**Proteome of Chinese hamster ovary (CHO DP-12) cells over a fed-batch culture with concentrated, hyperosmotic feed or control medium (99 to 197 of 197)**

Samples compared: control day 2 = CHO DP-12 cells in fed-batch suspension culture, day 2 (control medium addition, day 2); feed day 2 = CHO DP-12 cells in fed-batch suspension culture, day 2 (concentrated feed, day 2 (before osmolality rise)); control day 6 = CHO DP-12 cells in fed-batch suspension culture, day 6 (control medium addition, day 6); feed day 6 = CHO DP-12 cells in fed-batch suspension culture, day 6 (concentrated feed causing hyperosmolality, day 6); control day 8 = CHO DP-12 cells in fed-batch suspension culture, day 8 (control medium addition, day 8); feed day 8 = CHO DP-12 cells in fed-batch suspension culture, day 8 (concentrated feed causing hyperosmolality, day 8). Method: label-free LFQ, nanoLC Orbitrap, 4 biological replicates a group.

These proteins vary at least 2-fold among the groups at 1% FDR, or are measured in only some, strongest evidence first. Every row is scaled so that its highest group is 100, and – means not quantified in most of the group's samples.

H671_3g10210 (Nucleolar and coiled-body phosphoprotein 1-like isoform 1): control day 2 = 77, feed day 2 = 93, control day 6 = 35, feed day 6 = 100, control day 8 = 64, feed day 8 = 74; Set (Protein SET): control day 2 = 98, feed day 2 = 100, control day 6 = 60, feed day 6 = 40, control day 8 = 54, feed day 8 = 49; S100a10 (Protein S100-A10): control day 2 = 32, feed day 2 = 32, control day 6 = 41, feed day 6 = 100, control day 8 = 67, feed day 8 = 77; I79_006060 (Nucleolar RNA helicase 2): control day 2 = 100, feed day 2 = 90, control day 6 = 37, feed day 6 = 89, control day 8 = 37, feed day 8 = 41; Eif3b (Eukaryotic translation initiation factor 3 subunit B): control day 2 = 72, feed day 2 = 100, control day 6 = 49, feed day 6 = 50, control day 8 = 43, feed day 8 = 38; G3bp2 (Ras GTPase-activating protein-binding protein 2): control day 2 = 54, feed day 2 = 50, control day 6 = 52, feed day 6 = 100, control day 8 = 47, feed day 8 = 87; I79_011695 (Peptidylprolyl isomerase): control day 2 = 49, feed day 2 = 54, control day 6 = 68, feed day 6 = 75, control day 8 = 91, feed day 8 = 100; I79_016100 (DnaJ-like subfamily B member 11): control day 2 = 41, feed day 2 = 33, control day 6 = 42, feed day 6 = 84, control day 8 = 39, feed day 8 = 100; Ewsr1 (Uncharacterized protein): control day 2 = 45, feed day 2 = 67, control day 6 = 29, feed day 6 = 100, control day 8 = 30, feed day 8 = 75; Mesdc2 (LDLR chaperone MESD): control day 2 = 33, feed day 2 = 31, control day 6 = 33, feed day 6 = 57, control day 8 = 39, feed day 8 = 100; Cnn2 (Calponin): control day 2 = 92, feed day 2 = 81, control day 6 = 100, feed day 6 = 37, control day 8 = 94, feed day 8 = –; I79_013731 (Myb-binding protein 1A): control day 2 = 83, feed day 2 = 86, control day 6 = 55, feed day 6 = 100, control day 8 = 44, feed day 8 = 78; Fabp4 (Fatty acid-binding protein, adipocyte): control day 2 = 27, feed day 2 = 28, control day 6 = 59, feed day 6 = 100, control day 8 = 75, feed day 8 = 73; Acadvl (Very long-chain specific acyl-CoA dehydrogenase, mitochondrial): control day 2 = –, feed day 2 = –, control day 6 = 41, feed day 6 = 63, control day 8 = 44, feed day 8 = 100; Uqcrc1 (Cytochrome b-c1 complex subunit 1, mitochondrial): control day 2 = 97, feed day 2 = 100, control day 6 = 44, feed day 6 = 64, control day 8 = 50, feed day 8 = 67; NUBP1 (Cytosolic Fe-S cluster assembly factor NUBP1): control day 2 = 93, feed day 2 = 100, control day 6 = 75, feed day 6 = 47, control day 8 = 53, feed day 8 = 42; I79_021281 (von Willebrand factor A domain-containing protein 5A): control day 2 = 77, feed day 2 = 69, control day 6 = 93, feed day 6 = 54, control day 8 = 100, feed day 8 = 37.
Fubp1 (Far upstream element-binding protein 1): control day 2 = 100, feed day 2 = 98, control day 6 = 64, feed day 6 = 48, control day 8 = 44, feed day 8 = 64; Grpel1 (GrpE protein homolog): control day 2 = 51, feed day 2 = 67, control day 6 = 44, feed day 6 = 77, control day 8 = 42, feed day 8 = 100; Hnrnpab: control day 2 = 100, feed day 2 = 86, control day 6 = 71, feed day 6 = 45, control day 8 = 69, feed day 8 = 50; Rbm17 (Splicing factor 45): control day 2 = 94, feed day 2 = 100, control day 6 = 79, feed day 6 = 64, control day 8 = 76, feed day 8 = 42; I79_010783 (Transcription elongation factor SPT5): control day 2 = 100, feed day 2 = 93, control day 6 = 57, feed day 6 = 47, control day 8 = 61, feed day 8 = 42; Eif5 (Eukaryotic translation initiation factor 5): control day 2 = 100, feed day 2 = 96, control day 6 = 58, feed day 6 = 61, control day 8 = 50, feed day 8 = 45; I79_004301 (26S proteasome non-ATPase regulatory subunit 9): control day 2 = 92, feed day 2 = 100, control day 6 = 88, feed day 6 = 66, control day 8 = 90, feed day 8 = 45; Txnl1 (Thioredoxin-like protein 1): control day 2 = 96, feed day 2 = 100, control day 6 = 62, feed day 6 = 50, control day 8 = 52, feed day 8 = 49; I79_017574 (Caspase-1): control day 2 = 78, feed day 2 = 80, control day 6 = 100, feed day 6 = 51, control day 8 = 90, feed day 8 = 42; CgPICR_009377: control day 2 = 55, feed day 2 = 38, control day 6 = 89, feed day 6 = 67, control day 8 = 100, feed day 8 = 42; CgPICR_000411 (Isocitrate dehydrogenase): control day 2 = 45, feed day 2 = 42, control day 6 = 67, feed day 6 = 70, control day 8 = 77, feed day 8 = 100; I79_023615 (Procollagen-lysine,2-oxoglutarate 5-dioxygenase 1): control day 2 = 56, feed day 2 = 42, control day 6 = 79, feed day 6 = 83, control day 8 = 87, feed day 8 = 100; Gtpbp4 (Nucleolar GTP-binding protein 1): control day 2 = 100, feed day 2 = 71, control day 6 = 51, feed day 6 = 66, control day 8 = 51, feed day 8 = 43; Mcm5 (DNA helicase): control day 2 = 100, feed day 2 = 84, control day 6 = 93, feed day 6 = 52, control day 8 = 84, feed day 8 = 36; CgPICR_015424: control day 2 = 52, feed day 2 = 41, control day 6 = 100, feed day 6 = 93, control day 8 = 69, feed day 8 = 69; Gyg (Glycogenin-1): control day 2 = 37, feed day 2 = –, control day 6 = 100, feed day 6 = 58, control day 8 = 95, feed day 8 = 42; H671_3g10221 (Elongation factor Tu): control day 2 = 57, feed day 2 = 64, control day 6 = 52, feed day 6 = 85, control day 8 = 49, feed day 8 = 100.
CgPICR_004404 (Cell growth-regulating nucleolar protein): control day 2 = 96, feed day 2 = 100, control day 6 = 68, feed day 6 = 59, control day 8 = 58, feed day 8 = 48; Rangap1 (Ran GTPase-activating protein 1): control day 2 = 72, feed day 2 = 70, control day 6 = 50, feed day 6 = 94, control day 8 = 54, feed day 8 = 100; CgPICR_015084 (Ribonucloprotein): control day 2 = 90, feed day 2 = 85, control day 6 = 49, feed day 6 = 100, control day 8 = 62, feed day 8 = 81; I79_009504 (Stromal cell-derived factor 2-like protein 1): control day 2 = 74, feed day 2 = 32, control day 6 = 83, feed day 6 = 87, control day 8 = 94, feed day 8 = 100; I79_015184 (Serine hydroxymethyltransferase): control day 2 = 85, feed day 2 = 84, control day 6 = 49, feed day 6 = 69, control day 8 = 61, feed day 8 = 100; CgPICR_018049 (PRPF6): control day 2 = 80, feed day 2 = 100, control day 6 = 60, feed day 6 = 41, control day 8 = 60, feed day 8 = 40; Serpinh1: control day 2 = 49, feed day 2 = 61, control day 6 = 86, feed day 6 = 74, control day 8 = 100, feed day 8 = 98; I79_011612 (Glycylpeptide N-tetradecanoyltransferase 1): control day 2 = 69, feed day 2 = 100, control day 6 = 57, feed day 6 = 59, control day 8 = 66, feed day 8 = 32; WDR12 (Ribosome biogenesis protein WDR12): control day 2 = 96, feed day 2 = 100, control day 6 = 63, feed day 6 = 52, control day 8 = 59, feed day 8 = 44; Rela (Transcription factor p65): control day 2 = 83, feed day 2 = 100, control day 6 = 77, feed day 6 = 64, control day 8 = 69, feed day 8 = 41; Rrm1 (Ribonucleoside-diphosphate reductase): control day 2 = 90, feed day 2 = 100, control day 6 = 66, feed day 6 = 55, control day 8 = 53, feed day 8 = 33; TSFM (Elongation factor Ts, mitochondrial): control day 2 = 54, feed day 2 = 40, control day 6 = 65, feed day 6 = 99, control day 8 = 46, feed day 8 = 100; Nqo1 (NAD(P)H dehydrogenase [quinone] 1): control day 2 = 48, feed day 2 = 55, control day 6 = 69, feed day 6 = 65, control day 8 = 70, feed day 8 = 100; I79_009418 (Dihydrolipoamide acetyltransferase component of pyruvate dehydrogenase complex): control day 2 = 76, feed day 2 = 100, control day 6 = 37, feed day 6 = 100, control day 8 = 43, feed day 8 = 92; Hmgcs1 (3-hydroxy-3-methylglutaryl coenzyme A synthase): control day 2 = 80, feed day 2 = 72, control day 6 = 100, feed day 6 = 58, control day 8 = 82, feed day 8 = 42; I79_018158 (Glutathione S-transferase P 2): control day 2 = 82, feed day 2 = 66, control day 6 = 61, feed day 6 = 78, control day 8 = 48, feed day 8 = 100; Igfbp4 (Insulin-like growth factor-binding protein 4): control day 2 = –, feed day 2 = –, control day 6 = 42, feed day 6 = 100, control day 8 = –, feed day 8 = 59.
Aco1 (Cytoplasmic aconitate hydratase): control day 2 = 59, feed day 2 = 39, control day 6 = 100, feed day 6 = 49, control day 8 = 72, feed day 8 = –; Pes1 (Pescadillo homolog): control day 2 = 80, feed day 2 = 100, control day 6 = 49, feed day 6 = 40, control day 8 = 48, feed day 8 = 37; Akr1a1 (Aldo-keto reductase family 1 member A1): control day 2 = 94, feed day 2 = 79, control day 6 = 57, feed day 6 = 70, control day 8 = 49, feed day 8 = 100; Bzw2 (eIF5-mimic protein 1): control day 2 = 100, feed day 2 = 73, control day 6 = 92, feed day 6 = 41, control day 8 = 52, feed day 8 = 40; CgPICR_020079 (Dihydrolipoyl dehydrogenase): control day 2 = 65, feed day 2 = 68, control day 6 = 49, feed day 6 = 80, control day 8 = 48, feed day 8 = 100; I79_007401 (L-fucose kinase): control day 2 = 71, feed day 2 = 40, control day 6 = 98, feed day 6 = 100, control day 8 = 84, feed day 8 = 80; I79_009544 (Laminin subunit gamma-1): control day 2 = 47, feed day 2 = 44, control day 6 = 63, feed day 6 = 61, control day 8 = 100, feed day 8 = 65; I79_018184 (Agrin): control day 2 = 40, feed day 2 = 47, control day 6 = 58, feed day 6 = 63, control day 8 = 100, feed day 8 = 75; Idh2 (Isocitrate dehydrogenase): control day 2 = 45, feed day 2 = 43, control day 6 = 52, feed day 6 = 63, control day 8 = 62, feed day 8 = 100; Arhgef1 (ARHGEF1): control day 2 = –, feed day 2 = 43, control day 6 = 95, feed day 6 = 100, control day 8 = 71, feed day 8 = 50; CgPICR_012074 (NADPH:adrenodoxin oxidoreductase, mitochondrial): control day 2 = 48, feed day 2 = 54, control day 6 = 60, feed day 6 = 92, control day 8 = 70, feed day 8 = 100; P3h1 (Prolyl 3-hydroxylase 1): control day 2 = 39, feed day 2 = 38, control day 6 = 59, feed day 6 = 100, control day 8 = 88, feed day 8 = 91; I79_014170 (Lysosomal alpha-glucosidase): control day 2 = 49, feed day 2 = 52, control day 6 = 76, feed day 6 = 69, control day 8 = 100, feed day 8 = 79; I79_007263 (Malate dehydrogenase): control day 2 = 67, feed day 2 = 61, control day 6 = 49, feed day 6 = 72, control day 8 = 48, feed day 8 = 100; I79_014904 (Pre-rRNA-processing protein TSR1-like): control day 2 = 41, feed day 2 = –, control day 6 = 41, feed day 6 = 49, control day 8 = 100, feed day 8 = 64; H671_4g13212 (Kinesin-like protein KIF15): control day 2 = 90, feed day 2 = 94, control day 6 = 100, feed day 6 = 58, control day 8 = 82, feed day 8 = 37; Mta2 (Metastasis-associated protein MTA2): control day 2 = –, feed day 2 = 45, control day 6 = –, feed day 6 = 100, control day 8 = –, feed day 8 = 96.
I79_004459 (NF-kappa-B inhibitor-like protein 2): control day 2 = 39, feed day 2 = 42, control day 6 = 60, feed day 6 = 58, control day 8 = 100, feed day 8 = 51; I79_021396 (Isovaleryl-CoA dehydrogenase, mitochondrial): control day 2 = 53, feed day 2 = 64, control day 6 = 43, feed day 6 = 61, control day 8 = 43, feed day 8 = 100; Sap18 (Histone deacetylase complex subunit SAP18): control day 2 = 96, feed day 2 = 100, control day 6 = 40, feed day 6 = 65, control day 8 = 40, feed day 8 = 54; CgPICR_020554 (ACSF2): control day 2 = 40, feed day 2 = 44, control day 6 = 51, feed day 6 = 100, control day 8 = 71, feed day 8 = 74; I79_000928 (Small ribosomal subunit protein uS7m): control day 2 = 56, feed day 2 = 39, control day 6 = 53, feed day 6 = 100, control day 8 = 61, feed day 8 = 79; Dnaja3 (Putative dnaJ subfamily A member 3): control day 2 = 49, feed day 2 = 44, control day 6 = 44, feed day 6 = 100, control day 8 = 42, feed day 8 = 74; H671_4g11616 (Huntingtin-interacting protein 1 isoform 1): control day 2 = 71, feed day 2 = 82, control day 6 = 85, feed day 6 = 59, control day 8 = 100, feed day 8 = 47; Pcbp3 (Poly(RC)-binding protein 3): control day 2 = 100, feed day 2 = 47, control day 6 = 84, feed day 6 = 92, control day 8 = 55, feed day 8 = 82; I79_003570 (Isocitrate dehydrogenase [NAD] subunit, mitochondrial): control day 2 = 50, feed day 2 = 53, control day 6 = 49, feed day 6 = 75, control day 8 = 51, feed day 8 = 100; Api5: control day 2 = 49, feed day 2 = 56, control day 6 = 66, feed day 6 = 100, control day 8 = 53, feed day 8 = 76; Eef1b2 (Elongation factor 1-beta): control day 2 = 100, feed day 2 = 86, control day 6 = 87, feed day 6 = 92, control day 8 = 97, feed day 8 = 50; Eif4b (Eukaryotic translation initiation factor 4B): control day 2 = 97, feed day 2 = 100, control day 6 = 69, feed day 6 = 48, control day 8 = 60, feed day 8 = 47; Rpl34 (Large ribosomal subunit protein eL34): control day 2 = 78, feed day 2 = 100, control day 6 = 56, feed day 6 = 60, control day 8 = 45, feed day 8 = 57; Pofut2 (GDP-fucose protein O-fucosyltransferase 2): control day 2 = –, feed day 2 = 59, control day 6 = 47, feed day 6 = 74, control day 8 = 62, feed day 8 = 100; I79_007947 (Hydroxyacylglutathione hydrolase, mitochondrial): control day 2 = 64, feed day 2 = 61, control day 6 = 51, feed day 6 = 79, control day 8 = 49, feed day 8 = 100; I79_001795 (ADP-sugar pyrophosphatase): control day 2 = 59, feed day 2 = 49, control day 6 = 58, feed day 6 = 69, control day 8 = 56, feed day 8 = 100; I79_018685 (Methylosome subunit pICln): control day 2 = 55, feed day 2 = –, control day 6 = 82, feed day 6 = 45, control day 8 = 100, feed day 8 = 54.
CgPICR_003787 (Serine hydroxymethyltransferase): control day 2 = 100, feed day 2 = 83, control day 6 = 63, feed day 6 = 49, control day 8 = 57, feed day 8 = 55; Pdia3 (Protein disulfide-isomerase): control day 2 = 53, feed day 2 = 49, control day 6 = 66, feed day 6 = 78, control day 8 = 82, feed day 8 = 100; Inppl1 (Phosphatidylinositol-3,4,5-trisphosphate 5-phosphatase 2-like protein): control day 2 = 65, feed day 2 = 50, control day 6 = 71, feed day 6 = 88, control day 8 = 60, feed day 8 = 100; CgPICR_019889 (Annexin): control day 2 = 51, feed day 2 = 54, control day 6 = 87, feed day 6 = 49, control day 8 = 100, feed day 8 = 71; Rbm14 (RNA-binding protein 14): control day 2 = 63, feed day 2 = 57, control day 6 = 47, feed day 6 = 100, control day 8 = 46, feed day 8 = 63; Snx9 (Sorting nexin): control day 2 = 47, feed day 2 = 82, control day 6 = 91, feed day 6 = 100, control day 8 = 93, feed day 8 = 55; Mars1 (Methionine--tRNA ligase, cytoplasmic): control day 2 = 61, feed day 2 = 50, control day 6 = 91, feed day 6 = 100, control day 8 = 73, feed day 8 = 50; Pgp (Glycerol-3-phosphate phosphatase): control day 2 = 74, feed day 2 = 100, control day 6 = 66, feed day 6 = 50, control day 8 = 63, feed day 8 = 60; CgPICR_020604 (Calreticulin): control day 2 = 50, feed day 2 = 63, control day 6 = 53, feed day 6 = 61, control day 8 = 63, feed day 8 = 100; I79_019528 (PRUNE2): control day 2 = 68, feed day 2 = 64, control day 6 = 98, feed day 6 = 60, control day 8 = 100, feed day 8 = –; I79_024609 (Carnitine O-acetyltransferase): control day 2 = –, feed day 2 = –, control day 6 = 64, feed day 6 = 65, control day 8 = 54, feed day 8 = 100; CgPICR_005637 (NTF2 domain-containing protein): control day 2 = –, feed day 2 = –, control day 6 = 78, feed day 6 = 33, control day 8 = 100, feed day 8 = 60; I79_018246 (C-X-C motif chemokine): control day 2 = –, feed day 2 = –, control day 6 = –, feed day 6 = 74, control day 8 = –, feed day 8 = 100; H671_3g8568 (Nuclear mitotic apparatus protein 1): control day 2 = –, feed day 2 = –, control day 6 = –, feed day 6 = 89, control day 8 = –, feed day 8 = 100.